# Rat alveolar macrophage NR8383 proteome after the NOD1 agonist iE-DAP, alone or with the PEPT2 substrates CDX or GlySar

NR8383 is a rat alveolar macrophage cell line. Cells were left untreated or exposed for 24 h to iE-DAP, a bacterial cell-wall dipeptide sensed inside the cell by NOD1, which signals through RIPK2 to NF-kB. Two further groups received iE-DAP together with 10 mM CDX or 10 mM glycylsarcosine (GlySar). Both are competing substrates of the peptide transporter PEPT2, which the study proposes carries bacterial peptides into alveolar macrophages.

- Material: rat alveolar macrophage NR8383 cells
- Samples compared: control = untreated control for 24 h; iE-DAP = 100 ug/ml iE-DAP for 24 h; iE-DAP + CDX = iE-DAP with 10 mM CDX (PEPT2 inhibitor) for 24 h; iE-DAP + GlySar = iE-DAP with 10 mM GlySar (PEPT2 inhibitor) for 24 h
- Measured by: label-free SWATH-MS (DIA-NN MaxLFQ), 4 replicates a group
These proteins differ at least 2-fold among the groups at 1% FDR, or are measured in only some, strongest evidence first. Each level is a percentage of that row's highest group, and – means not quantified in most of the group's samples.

Hmox1: control = 11, iE-DAP = 9, iE-DAP + CDX = 100, iE-DAP + GlySar = 8; Cd14: control = 12, iE-DAP = 87, iE-DAP + CDX = 54, iE-DAP + GlySar = 100; Pdcd4: control = 100, iE-DAP = 31, iE-DAP + CDX = 14, iE-DAP + GlySar = 28; Mmp9: control = 16, iE-DAP = 93, iE-DAP + CDX = 74, iE-DAP + GlySar = 100; Gdf15: control = 7, iE-DAP = 23, iE-DAP + CDX = 100, iE-DAP + GlySar = 26; Ereg: control = 15, iE-DAP = 43, iE-DAP + CDX = 100, iE-DAP + GlySar = 37; Nos2: control = 22, iE-DAP = 98, iE-DAP + CDX = 58, iE-DAP + GlySar = 100; RGD1307182: control = 22, iE-DAP = 69, iE-DAP + CDX = 100, iE-DAP + GlySar = 65; Abcg1: control = 100, iE-DAP = 59, iE-DAP + CDX = 24, iE-DAP + GlySar = 61; Mmp12: control = 22, iE-DAP = 72, iE-DAP + CDX = 100, iE-DAP + GlySar = 70; Csf1r: control = 100, iE-DAP = 50, iE-DAP + CDX = 18, iE-DAP + GlySar = 57; Icam1: control = 33, iE-DAP = 86, iE-DAP + CDX = 100, iE-DAP + GlySar = 88; Il7r: control = 28, iE-DAP = 89, iE-DAP + CDX = 100, iE-DAP + GlySar = 79; Lcn2: control = 28, iE-DAP = 99, iE-DAP + CDX = 50, iE-DAP + GlySar = 100; Arg1: control = 18, iE-DAP = 69, iE-DAP + CDX = 78, iE-DAP + GlySar = 100; Ripk2: control = 100, iE-DAP = 29, iE-DAP + CDX = 77, iE-DAP + GlySar = 31; Sptan1: control = 100, iE-DAP = 66, iE-DAP + CDX = 35, iE-DAP + GlySar = 68; Sdc4: control = 31, iE-DAP = 86, iE-DAP + CDX = 64, iE-DAP + GlySar = 100; Cd274: control = 28, iE-DAP = 64, iE-DAP + CDX = 100, iE-DAP + GlySar = 69; Slc7a2: control = 25, iE-DAP = 63, iE-DAP + CDX = 100, iE-DAP + GlySar = 59.
Tnfsf8: control = 32, iE-DAP = 100, iE-DAP + CDX = 88, iE-DAP + GlySar = 95; Axl: control = 100, iE-DAP = 40, iE-DAP + CDX = 19, iE-DAP + GlySar = 47; Osgin1: control = –, iE-DAP = 15, iE-DAP + CDX = 100, iE-DAP + GlySar = –; Ccn3: control = 16, iE-DAP = 77, iE-DAP + CDX = 39, iE-DAP + GlySar = 100; Txnip: control = 100, iE-DAP = 71, iE-DAP + CDX = 27, iE-DAP + GlySar = 64; Lrp1: control = 100, iE-DAP = 55, iE-DAP + CDX = 39, iE-DAP + GlySar = 54; Ampd3: control = 27, iE-DAP = 97, iE-DAP + CDX = 100, iE-DAP + GlySar = 93; Smpd1: control = 31, iE-DAP = 73, iE-DAP + CDX = 100, iE-DAP + GlySar = 71; Glul: control = 100, iE-DAP = 54, iE-DAP + CDX = 28, iE-DAP + GlySar = 55; Maff: control = 13, iE-DAP = 29, iE-DAP + CDX = 100, iE-DAP + GlySar = 44; Pid1: control = 100, iE-DAP = 56, iE-DAP + CDX = 20, iE-DAP + GlySar = 62; Ell: control = 32, iE-DAP = 43, iE-DAP + CDX = 100, iE-DAP + GlySar = 47; Met: control = 61, iE-DAP = 95, iE-DAP + CDX = 40, iE-DAP + GlySar = 100; Prg4: control = 29, iE-DAP = 100, iE-DAP + CDX = 59, iE-DAP + GlySar = 95; Il1a: control = 20, iE-DAP = 54, iE-DAP + CDX = 100, iE-DAP + GlySar = 65; Ifrd1: control = 24, iE-DAP = 45, iE-DAP + CDX = 100, iE-DAP + GlySar = 39; Aff4: control = 43, iE-DAP = 40, iE-DAP + CDX = 100, iE-DAP + GlySar = 41; Tmem176b: control = 100, iE-DAP = 34, iE-DAP + CDX = 35, iE-DAP + GlySar = 25; Uap1: control = 42, iE-DAP = 61, iE-DAP + CDX = 100, iE-DAP + GlySar = 60; Ar: control = 100, iE-DAP = 34, iE-DAP + CDX = –, iE-DAP + GlySar = 71.
Nbr1: control = 31, iE-DAP = 42, iE-DAP + CDX = 100, iE-DAP + GlySar = 47; Nlrp3: control = 41, iE-DAP = 100, iE-DAP + CDX = 95, iE-DAP + GlySar = 93; Ghitm: control = 36, iE-DAP = 81, iE-DAP + CDX = 100, iE-DAP + GlySar = 72; Slc38a2: control = 33, iE-DAP = 64, iE-DAP + CDX = 100, iE-DAP + GlySar = 62; Pi16: control = 100, iE-DAP = 37, iE-DAP + CDX = 29, iE-DAP + GlySar = 50; Slc3a2: control = 43, iE-DAP = 71, iE-DAP + CDX = 100, iE-DAP + GlySar = 73; Plin2: control = 36, iE-DAP = 34, iE-DAP + CDX = 100, iE-DAP + GlySar = 39; Ifitm2: control = 100, iE-DAP = 41, iE-DAP + CDX = 33, iE-DAP + GlySar = 30; LOC497796: control = 100, iE-DAP = 30, iE-DAP + CDX = 30, iE-DAP + GlySar = 31; Ccl9: control = 23, iE-DAP = 97, iE-DAP + CDX = 59, iE-DAP + GlySar = 100; Tlr8: control = 100, iE-DAP = 59, iE-DAP + CDX = 40, iE-DAP + GlySar = 62; Sort1: control = 100, iE-DAP = 40, iE-DAP + CDX = 46, iE-DAP + GlySar = 42; Gpat3: control = 43, iE-DAP = 53, iE-DAP + CDX = 100, iE-DAP + GlySar = 52; Fcgr3a: control = 100, iE-DAP = 59, iE-DAP + CDX = 44, iE-DAP + GlySar = 59; Itga4: control = 100, iE-DAP = 50, iE-DAP + CDX = 43, iE-DAP + GlySar = 47; Pheta1: control = –, iE-DAP = 22, iE-DAP + CDX = 100, iE-DAP + GlySar = –; Sqstm1: control = 23, iE-DAP = 48, iE-DAP + CDX = 100, iE-DAP + GlySar = 46; Gk5: control = 42, iE-DAP = 83, iE-DAP + CDX = 100, iE-DAP + GlySar = 75; Sptbn1: control = 100, iE-DAP = 66, iE-DAP + CDX = 35, iE-DAP + GlySar = 65; Mki67: control = 100, iE-DAP = 30, iE-DAP + CDX = 46, iE-DAP + GlySar = 36.
Alas1: control = 32, iE-DAP = 45, iE-DAP + CDX = 100, iE-DAP + GlySar = 51; Kdm6b: control = 30, iE-DAP = 30, iE-DAP + CDX = 100, iE-DAP + GlySar = 35; Xirp1: control = 31, iE-DAP = 88, iE-DAP + CDX = 100, iE-DAP + GlySar = 100; Sla: control = 100, iE-DAP = 50, iE-DAP + CDX = 36, iE-DAP + GlySar = 56; Sh2b2: control = 42, iE-DAP = 61, iE-DAP + CDX = 100, iE-DAP + GlySar = 65; Galnt1: control = 100, iE-DAP = 35, iE-DAP + CDX = –, iE-DAP + GlySar = 32; Rrm1: control = 100, iE-DAP = 97, iE-DAP + CDX = 47, iE-DAP + GlySar = 97; Lpl: control = 100, iE-DAP = 69, iE-DAP + CDX = 39, iE-DAP + GlySar = 68; Sema3c: control = 39, iE-DAP = 84, iE-DAP + CDX = 100, iE-DAP + GlySar = 76; Plet1: control = 26, iE-DAP = 80, iE-DAP + CDX = 59, iE-DAP + GlySar = 100; Bnip3: control = 40, iE-DAP = 82, iE-DAP + CDX = 100, iE-DAP + GlySar = 75; Galnt2: control = 100, iE-DAP = 42, iE-DAP + CDX = 35, iE-DAP + GlySar = 40; Lpin1: control = 100, iE-DAP = 35, iE-DAP + CDX = 36, iE-DAP + GlySar = 48; Lrg1: control = 100, iE-DAP = 51, iE-DAP + CDX = 27, iE-DAP + GlySar = 62; Mrc1: control = 100, iE-DAP = 53, iE-DAP + CDX = 54, iE-DAP + GlySar = 49; Ncoa4: control = 39, iE-DAP = 35, iE-DAP + CDX = 100, iE-DAP + GlySar = 61; Nsa2: control = 48, iE-DAP = 66, iE-DAP + CDX = 100, iE-DAP + GlySar = 69; Il1b: control = 49, iE-DAP = 89, iE-DAP + CDX = 32, iE-DAP + GlySar = 100; Tgm2: control = 48, iE-DAP = 88, iE-DAP + CDX = 83, iE-DAP + GlySar = 100; Ehd1: control = 49, iE-DAP = 100, iE-DAP + CDX = 89, iE-DAP + GlySar = 96.
Csf2rb: control = 50, iE-DAP = 100, iE-DAP + CDX = 48, iE-DAP + GlySar = 99; Top2a: control = 100, iE-DAP = 27, iE-DAP + CDX = 52, iE-DAP + GlySar = –; Trim35: control = 44, iE-DAP = 65, iE-DAP + CDX = 100, iE-DAP + GlySar = 68; Plscr1: control = 41, iE-DAP = 92, iE-DAP + CDX = 62, iE-DAP + GlySar = 100; Anxa3: control = 44, iE-DAP = 91, iE-DAP + CDX = 75, iE-DAP + GlySar = 100; Tlr2: control = 48, iE-DAP = 100, iE-DAP + CDX = 90, iE-DAP + GlySar = 100; Bcat1: control = 44, iE-DAP = 89, iE-DAP + CDX = 100, iE-DAP + GlySar = 77; Pcmtd1: control = 100, iE-DAP = 53, iE-DAP + CDX = 29, iE-DAP + GlySar = 56; Ercc3: control = 100, iE-DAP = 94, iE-DAP + CDX = 41, iE-DAP + GlySar = 81; Acsbg1: control = 100, iE-DAP = 57, iE-DAP + CDX = 47, iE-DAP + GlySar = 58; Hsd11b1: control = 41, iE-DAP = 100, iE-DAP + CDX = 90, iE-DAP + GlySar = 92; Clec4d: control = 39, iE-DAP = 84, iE-DAP + CDX = 100, iE-DAP + GlySar = 85; Tnfsf15: control = 31, iE-DAP = 83, iE-DAP + CDX = 96, iE-DAP + GlySar = 100; Tnfsf9: control = 35, iE-DAP = 51, iE-DAP + CDX = 100, iE-DAP + GlySar = 42; Scimp: control = 47, iE-DAP = 68, iE-DAP + CDX = 100, iE-DAP + GlySar = 57; Bsg: control = 49, iE-DAP = 88, iE-DAP + CDX = 100, iE-DAP + GlySar = 84; Lrrtm4: control = 91, iE-DAP = 100, iE-DAP + CDX = 44, iE-DAP + GlySar = 91; Fnip2: control = 39, iE-DAP = 31, iE-DAP + CDX = 100, iE-DAP + GlySar = 55; Zer1: control = 100, iE-DAP = 65, iE-DAP + CDX = 46, iE-DAP + GlySar = 68; Irak2: control = 44, iE-DAP = 79, iE-DAP + CDX = 100, iE-DAP + GlySar = 77.
Lig1: control = 40, iE-DAP = 43, iE-DAP + CDX = 100, iE-DAP + GlySar = 54; Ldlr: control = 49, iE-DAP = 84, iE-DAP + CDX = 100, iE-DAP + GlySar = 82; Rab3il1: control = 100, iE-DAP = 69, iE-DAP + CDX = 44, iE-DAP + GlySar = 82; Lad1: control = –, iE-DAP = 79, iE-DAP + CDX = 35, iE-DAP + GlySar = 100; Eps8: control = 35, iE-DAP = 57, iE-DAP + CDX = 100, iE-DAP + GlySar = 52; Ndfip2: control = 46, iE-DAP = 96, iE-DAP + CDX = 100, iE-DAP + GlySar = 84; Olr1: control = 43, iE-DAP = 85, iE-DAP + CDX = 75, iE-DAP + GlySar = 100; Arl11: control = 100, iE-DAP = 62, iE-DAP + CDX = 50, iE-DAP + GlySar = 62; Inhba: control = –, iE-DAP = 55, iE-DAP + CDX = 32, iE-DAP + GlySar = 100; Tax1bp1: control = 40, iE-DAP = 52, iE-DAP + CDX = 100, iE-DAP + GlySar = 53; Oaf: control = 67, iE-DAP = 88, iE-DAP + CDX = 36, iE-DAP + GlySar = 100; Riok3: control = 48, iE-DAP = 100, iE-DAP + CDX = 94, iE-DAP + GlySar = 93; Morf4l2: control = 48, iE-DAP = 75, iE-DAP + CDX = 100, iE-DAP + GlySar = 72; Kank1: control = 100, iE-DAP = 63, iE-DAP + CDX = 47, iE-DAP + GlySar = 73; Cd200: control = 48, iE-DAP = 96, iE-DAP + CDX = 100, iE-DAP + GlySar = 90; Slc7a1: control = 45, iE-DAP = 89, iE-DAP + CDX = 100, iE-DAP + GlySar = 78; Ninj1: control = 35, iE-DAP = 87, iE-DAP + CDX = 100, iE-DAP + GlySar = 91; Slc7a5: control = 41, iE-DAP = 63, iE-DAP + CDX = 100, iE-DAP + GlySar = 55; Stat2: control = 100, iE-DAP = 89, iE-DAP + CDX = 49, iE-DAP + GlySar = 89; Fgd3: control = 100, iE-DAP = 69, iE-DAP + CDX = 48, iE-DAP + GlySar = 82.
Slc20a1: control = 45, iE-DAP = 63, iE-DAP + CDX = 100, iE-DAP + GlySar = 62; Cd151: control = 51, iE-DAP = 100, iE-DAP + CDX = 48, iE-DAP + GlySar = 97; Slc2a1: control = 50, iE-DAP = 82, iE-DAP + CDX = 100, iE-DAP + GlySar = 74; Deptor: control = 100, iE-DAP = 62, iE-DAP + CDX = 48, iE-DAP + GlySar = 64; Vsig4: control = 100, iE-DAP = 55, iE-DAP + CDX = 47, iE-DAP + GlySar = 51; Ccrl2: control = 42, iE-DAP = 71, iE-DAP + CDX = 100, iE-DAP + GlySar = 75; Dmkn: control = –, iE-DAP = 43, iE-DAP + CDX = 100, iE-DAP + GlySar = 52; Bhlhb3: control = 90, iE-DAP = 98, iE-DAP + CDX = 45, iE-DAP + GlySar = 100; AABR07049043.1: control = 47, iE-DAP = 65, iE-DAP + CDX = 100, iE-DAP + GlySar = 63; Appbp2: control = 50, iE-DAP = 56, iE-DAP + CDX = 100, iE-DAP + GlySar = 69; Slc23a2: control = 45, iE-DAP = 64, iE-DAP + CDX = 100, iE-DAP + GlySar = 60; Lgals8: control = 60, iE-DAP = 46, iE-DAP + CDX = 100, iE-DAP + GlySar = 60; Slc25a37: control = –, iE-DAP = 54, iE-DAP + CDX = 100, iE-DAP + GlySar = 47; Plekhf1: control = 84, iE-DAP = 100, iE-DAP + CDX = 49, iE-DAP + GlySar = 79.

Inflammatory macrophage proteins, including inducible nitric oxide synthase (Nos2), Cd14, Mmp9, lipocalin-2 and Icam1, are lowest in untreated cells and higher in all iE-DAP groups, while Csf1r, Abcg1, Txnip and glutamine synthetase are highest in untreated cells. The iE-DAP plus CDX group stands apart, with heme oxygenase 1, Gdf15, Maff and Osgin1 peaking there; Osgin1 was not detected in the untreated and GlySar groups. These stress-response proteins may reflect an effect of CDX itself at this high concentration rather than blockade of peptide uptake.